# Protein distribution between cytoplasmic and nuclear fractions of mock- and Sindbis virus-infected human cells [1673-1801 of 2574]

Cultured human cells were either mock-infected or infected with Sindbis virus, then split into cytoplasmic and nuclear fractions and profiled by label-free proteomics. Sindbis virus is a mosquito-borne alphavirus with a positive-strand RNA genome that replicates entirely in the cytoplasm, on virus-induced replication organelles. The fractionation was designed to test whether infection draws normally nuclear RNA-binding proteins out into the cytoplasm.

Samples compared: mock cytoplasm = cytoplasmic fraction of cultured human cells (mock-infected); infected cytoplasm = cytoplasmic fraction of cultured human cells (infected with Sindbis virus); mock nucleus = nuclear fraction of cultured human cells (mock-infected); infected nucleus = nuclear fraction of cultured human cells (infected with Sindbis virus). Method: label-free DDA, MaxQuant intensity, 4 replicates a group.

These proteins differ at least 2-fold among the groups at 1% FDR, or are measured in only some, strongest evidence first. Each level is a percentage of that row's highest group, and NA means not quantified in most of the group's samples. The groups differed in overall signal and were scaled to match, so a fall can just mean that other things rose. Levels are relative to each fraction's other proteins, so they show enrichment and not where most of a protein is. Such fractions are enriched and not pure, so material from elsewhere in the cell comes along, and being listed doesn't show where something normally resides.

PCID2: mock cytoplasm = 10, infected cytoplasm = 13, mock nucleus = 53, infected nucleus = 100; NMD3: mock cytoplasm = 17, infected cytoplasm = 22, mock nucleus = 64, infected nucleus = 100; PSMC2: mock cytoplasm = 97, infected cytoplasm = 100, mock nucleus = 23, infected nucleus = 21; EEF2: mock cytoplasm = 100, infected cytoplasm = 91, mock nucleus = 31, infected nucleus = 55; RPS25: mock cytoplasm = 26, infected cytoplasm = 34, mock nucleus = 80, infected nucleus = 100; MAPK1: mock cytoplasm = 100, infected cytoplasm = 87, mock nucleus = 27, infected nucleus = 13; GCLC: mock cytoplasm = 59, infected cytoplasm = 100, mock nucleus = NA, infected nucleus = 13; WDR89: mock cytoplasm = 15, infected cytoplasm = 30, mock nucleus = 100, infected nucleus = 85; LEMD2: mock cytoplasm = 9, infected cytoplasm = 11, mock nucleus = 100, infected nucleus = 41; FARSA: mock cytoplasm = 78, infected cytoplasm = 100, mock nucleus = 46, infected nucleus = 25; PBDC1: mock cytoplasm = 57, infected cytoplasm = 100, mock nucleus = NA, infected nucleus = 11; DCUN1D1: mock cytoplasm = 38, infected cytoplasm = 67, mock nucleus = 100, infected nucleus = 12; CCDC51: mock cytoplasm = 91, infected cytoplasm = 100, mock nucleus = NA, infected nucleus = 16; HSD17B10: mock cytoplasm = 100, infected cytoplasm = 95, mock nucleus = 16, infected nucleus = 22; DCTPP1: mock cytoplasm = 100, infected cytoplasm = 75, mock nucleus = 19, infected nucleus = 7; HSPBP1: mock cytoplasm = 80, infected cytoplasm = 100, mock nucleus = 12, infected nucleus = 37; RAB5A: mock cytoplasm = 65, infected cytoplasm = 100, mock nucleus = 10, infected nucleus = 31; ANP32A: mock cytoplasm = 100, infected cytoplasm = 84, mock nucleus = 19, infected nucleus = 20; AP1G1: mock cytoplasm = 59, infected cytoplasm = 100, mock nucleus = 14, infected nucleus = 41.
ILKAP: mock cytoplasm = 91, infected cytoplasm = 100, mock nucleus = 14, infected nucleus = NA; MARCKS: mock cytoplasm = 87, infected cytoplasm = 100, mock nucleus = 28, infected nucleus = 23; CAMK2D: mock cytoplasm = 28, infected cytoplasm = 25, mock nucleus = 100, infected nucleus = 98; CCNY: mock cytoplasm = NA, infected cytoplasm = 11, mock nucleus = 85, infected nucleus = 100; TSNAX: mock cytoplasm = 100, infected cytoplasm = 100, mock nucleus = 22, infected nucleus = 12; SCAMP2: mock cytoplasm = 95, infected cytoplasm = 100, mock nucleus = 23, infected nucleus = 17; MEMO1: mock cytoplasm = 80, infected cytoplasm = 100, mock nucleus = NA, infected nucleus = 11; RAD51AP1: mock cytoplasm = 12, infected cytoplasm = NA, mock nucleus = NA, infected nucleus = 100; TRABD: mock cytoplasm = 100, infected cytoplasm = 51, mock nucleus = NA, infected nucleus = 7; CSNK2A2: mock cytoplasm = 27, infected cytoplasm = 36, mock nucleus = 100, infected nucleus = 96; OLA1: mock cytoplasm = 84, infected cytoplasm = 100, mock nucleus = 19, infected nucleus = 20; ATP5PO: mock cytoplasm = 100, infected cytoplasm = 99, mock nucleus = 19, infected nucleus = 31; SARS2: mock cytoplasm = 100, infected cytoplasm = 93, mock nucleus = 14, infected nucleus = 13; SMAP: mock cytoplasm = 91, infected cytoplasm = 100, mock nucleus = 24, infected nucleus = 13; HDHD5: mock cytoplasm = 100, infected cytoplasm = 88, mock nucleus = 16, infected nucleus = NA; ST13/ST13P5/ST13P4: mock cytoplasm = 83, infected cytoplasm = 100, mock nucleus = 30, infected nucleus = 23; VDAC2: mock cytoplasm = 21, infected cytoplasm = 30, mock nucleus = 100, infected nucleus = 48; CACTIN: mock cytoplasm = 20, infected cytoplasm = 20, mock nucleus = 100, infected nucleus = 59; GEMIN6: mock cytoplasm = 20, infected cytoplasm = 17, mock nucleus = 39, infected nucleus = 100.
ANP32B: mock cytoplasm = 80, infected cytoplasm = 100, mock nucleus = 29, infected nucleus = 21; IPO5: mock cytoplasm = 73, infected cytoplasm = 100, mock nucleus = 24, infected nucleus = 22; SUN2: mock cytoplasm = 15, infected cytoplasm = 9, mock nucleus = 100, infected nucleus = 48; DPM1: mock cytoplasm = 100, infected cytoplasm = 84, mock nucleus = 16, infected nucleus = 39; MRPL27: mock cytoplasm = 100, infected cytoplasm = 96, mock nucleus = 20, infected nucleus = 20; WDR82: mock cytoplasm = 21, infected cytoplasm = 22, mock nucleus = 100, infected nucleus = 60; EXOC1: mock cytoplasm = 79, infected cytoplasm = 100, mock nucleus = 14, infected nucleus = NA; SPC24: mock cytoplasm = 100, infected cytoplasm = 51, mock nucleus = 17, infected nucleus = NA; FOXC1: mock cytoplasm = 35, infected cytoplasm = 16, mock nucleus = 100, infected nucleus = 44; NADK2: mock cytoplasm = 80, infected cytoplasm = 100, mock nucleus = 12, infected nucleus = NA; SEC11A: mock cytoplasm = 82, infected cytoplasm = 100, mock nucleus = 24, infected nucleus = 15; ATXN2L: mock cytoplasm = 31, infected cytoplasm = 32, mock nucleus = 26, infected nucleus = 100; EEF1A2: mock cytoplasm = 67, infected cytoplasm = 100, mock nucleus = 14, infected nucleus = 9; ZC3HC1: mock cytoplasm = 27, infected cytoplasm = 23, mock nucleus = 95, infected nucleus = 100; PRRC2A: mock cytoplasm = 27, infected cytoplasm = 24, mock nucleus = 43, infected nucleus = 100; MOB1A/MOB1B: mock cytoplasm = 100, infected cytoplasm = 65, mock nucleus = 11, infected nucleus = NA; PPM1F: mock cytoplasm = 99, infected cytoplasm = 100, mock nucleus = 14, infected nucleus = NA; CDC27: mock cytoplasm = 19, infected cytoplasm = 28, mock nucleus = 93, infected nucleus = 100; RFC5: mock cytoplasm = 28, infected cytoplasm = 20, mock nucleus = 100, infected nucleus = 76.
MRPL44: mock cytoplasm = 95, infected cytoplasm = 100, mock nucleus = 22, infected nucleus = 32; DIABLO: mock cytoplasm = 100, infected cytoplasm = 94, mock nucleus = 19, infected nucleus = 21; EZR: mock cytoplasm = 91, infected cytoplasm = 100, mock nucleus = 22, infected nucleus = 38; UBL4A: mock cytoplasm = 100, infected cytoplasm = 76, mock nucleus = 10, infected nucleus = 11; QKI: mock cytoplasm = 24, infected cytoplasm = 15, mock nucleus = 100, infected nucleus = 34; SNX1: mock cytoplasm = 94, infected cytoplasm = 100, mock nucleus = 10, infected nucleus = 16; PRCC: mock cytoplasm = 21, infected cytoplasm = 22, mock nucleus = 100, infected nucleus = 23; TPT1: mock cytoplasm = 76, infected cytoplasm = 100, mock nucleus = 9, infected nucleus = 11; MAPRE1: mock cytoplasm = 86, infected cytoplasm = 100, mock nucleus = 31, infected nucleus = 23; TMOD3: mock cytoplasm = 35, infected cytoplasm = 26, mock nucleus = 85, infected nucleus = 100; GID8: mock cytoplasm = 100, infected cytoplasm = 94, mock nucleus = 27, infected nucleus = 18; AP1M1: mock cytoplasm = 91, infected cytoplasm = 100, mock nucleus = 19, infected nucleus = 11; PTRH2: mock cytoplasm = 100, infected cytoplasm = 95, mock nucleus = 19, infected nucleus = 14; CTSD: mock cytoplasm = 90, infected cytoplasm = 100, mock nucleus = 26, infected nucleus = 29; CUTC: mock cytoplasm = 100, infected cytoplasm = 76, mock nucleus = 69, infected nucleus = 4; ATP5F1A: mock cytoplasm = 88, infected cytoplasm = 100, mock nucleus = 22, infected nucleus = 19; RRM2: mock cytoplasm = 100, infected cytoplasm = 63, mock nucleus = 25, infected nucleus = 23; SLC25A3: mock cytoplasm = 92, infected cytoplasm = 100, mock nucleus = 33, infected nucleus = 17; PDE12: mock cytoplasm = 100, infected cytoplasm = 100, mock nucleus = 9, infected nucleus = 16.
HADHB: mock cytoplasm = 31, infected cytoplasm = 34, mock nucleus = 94, infected nucleus = 100; SRP9: mock cytoplasm = 21, infected cytoplasm = 22, mock nucleus = 100, infected nucleus = 67; YKT6: mock cytoplasm = 65, infected cytoplasm = 100, mock nucleus = NA, infected nucleus = 13; CDK9: mock cytoplasm = 14, infected cytoplasm = 13, mock nucleus = 44, infected nucleus = 100; SUPT16H: mock cytoplasm = 33, infected cytoplasm = 43, mock nucleus = 100, infected nucleus = 73; TMED2: mock cytoplasm = 94, infected cytoplasm = 100, mock nucleus = 22, infected nucleus = 12; TSFM: mock cytoplasm = 92, infected cytoplasm = 100, mock nucleus = 33, infected nucleus = 16; COPZ1: mock cytoplasm = 100, infected cytoplasm = 90, mock nucleus = 23, infected nucleus = 9; RBM26: mock cytoplasm = 29, infected cytoplasm = 29, mock nucleus = 86, infected nucleus = 100; DCXR: mock cytoplasm = 70, infected cytoplasm = 100, mock nucleus = 12, infected nucleus = 8; DIS3: mock cytoplasm = 67, infected cytoplasm = 97, mock nucleus = 100, infected nucleus = 24; TMED10: mock cytoplasm = 100, infected cytoplasm = 98, mock nucleus = 20, infected nucleus = 18; NSD1: mock cytoplasm = 8, infected cytoplasm = NA, mock nucleus = 100, infected nucleus = 20; CPT2: mock cytoplasm = 81, infected cytoplasm = 100, mock nucleus = 17, infected nucleus = 21; RAB14: mock cytoplasm = 95, infected cytoplasm = 100, mock nucleus = 16, infected nucleus = 12; RNASEH2B: mock cytoplasm = 100, infected cytoplasm = 99, mock nucleus = 24, infected nucleus = 17; CADM1: mock cytoplasm = 24, infected cytoplasm = 25, mock nucleus = 100, infected nucleus = 66; RBM17: mock cytoplasm = 8, infected cytoplasm = 23, mock nucleus = 99, infected nucleus = 100; ACTA1/ACTC1/ACTG2/…: mock cytoplasm = 12, infected cytoplasm = 21, mock nucleus = 51, infected nucleus = 100.
LARS1: mock cytoplasm = 88, infected cytoplasm = 100, mock nucleus = 46, infected nucleus = 36; MMUT: mock cytoplasm = 100, infected cytoplasm = 83, mock nucleus = 7, infected nucleus = 9; LARP4: mock cytoplasm = 39, infected cytoplasm = 23, mock nucleus = 82, infected nucleus = 100; SF3B4: mock cytoplasm = 11, infected cytoplasm = 28, mock nucleus = 100, infected nucleus = 84; KPNA3: mock cytoplasm = 23, infected cytoplasm = 29, mock nucleus = 73, infected nucleus = 100; SUMO2: mock cytoplasm = 29, infected cytoplasm = 30, mock nucleus = 55, infected nucleus = 100; DAD1: mock cytoplasm = 12, infected cytoplasm = 23, mock nucleus = 41, infected nucleus = 100; GPD2: mock cytoplasm = 100, infected cytoplasm = 62, mock nucleus = 16, infected nucleus = NA; RDH11: mock cytoplasm = 88, infected cytoplasm = 100, mock nucleus = NA, infected nucleus = 15; ANXA5: mock cytoplasm = 86, infected cytoplasm = 100, mock nucleus = 38, infected nucleus = 14; LARP4B: mock cytoplasm = 24, infected cytoplasm = 27, mock nucleus = 46, infected nucleus = 100; SRI: mock cytoplasm = 24, infected cytoplasm = 19, mock nucleus = 100, infected nucleus = 15; TMEM97: mock cytoplasm = 100, infected cytoplasm = 89, mock nucleus = 8, infected nucleus = NA; MCTS1: mock cytoplasm = 55, infected cytoplasm = 100, mock nucleus = 28, infected nucleus = 26; JPT1: mock cytoplasm = 100, infected cytoplasm = 65, mock nucleus = 19, infected nucleus = 21; ATP1B3: mock cytoplasm = 92, infected cytoplasm = 100, mock nucleus = 31, infected nucleus = 24; PKN1: mock cytoplasm = 100, infected cytoplasm = 75, mock nucleus = 8, infected nucleus = NA; RPL12: mock cytoplasm = 23, infected cytoplasm = 33, mock nucleus = 68, infected nucleus = 100; ENAH: mock cytoplasm = 98, infected cytoplasm = 100, mock nucleus = 23, infected nucleus = 20.
QNG1: mock cytoplasm = 75, infected cytoplasm = 100, mock nucleus = 27, infected nucleus = 14; POLD2: mock cytoplasm = 100, infected cytoplasm = 23, mock nucleus = 71, infected nucleus = 16; CORO7: mock cytoplasm = 100, infected cytoplasm = 89, mock nucleus = 17, infected nucleus = 12; VTA1: mock cytoplasm = 80, infected cytoplasm = 100, mock nucleus = 7, infected nucleus = 58; DNAJB1: mock cytoplasm = 79, infected cytoplasm = 100, mock nucleus = 21, infected nucleus = 21; LIN7C: mock cytoplasm = 19, infected cytoplasm = 29, mock nucleus = 100, infected nucleus = 99; C2orf49: mock cytoplasm = 16, infected cytoplasm = NA, mock nucleus = 100, infected nucleus = 93; RPL11: mock cytoplasm = 27, infected cytoplasm = 31, mock nucleus = 85, infected nucleus = 100; ITPA: mock cytoplasm = 79, infected cytoplasm = 100, mock nucleus = NA, infected nucleus = 20; M6PR: mock cytoplasm = 58, infected cytoplasm = 100, mock nucleus = 14, infected nucleus = NA; GORASP2: mock cytoplasm = 82, infected cytoplasm = 100, mock nucleus = 20, infected nucleus = 17; UBR5: mock cytoplasm = 100, infected cytoplasm = 78, mock nucleus = 22, infected nucleus = 17; UAP1L1: mock cytoplasm = 100, infected cytoplasm = 94, mock nucleus = 6, infected nucleus = NA; DDX55: mock cytoplasm = NA, infected cytoplasm = 8, mock nucleus = 100, infected nucleus = 23; HSPA5: mock cytoplasm = 87, infected cytoplasm = 100, mock nucleus = 46, infected nucleus = 29.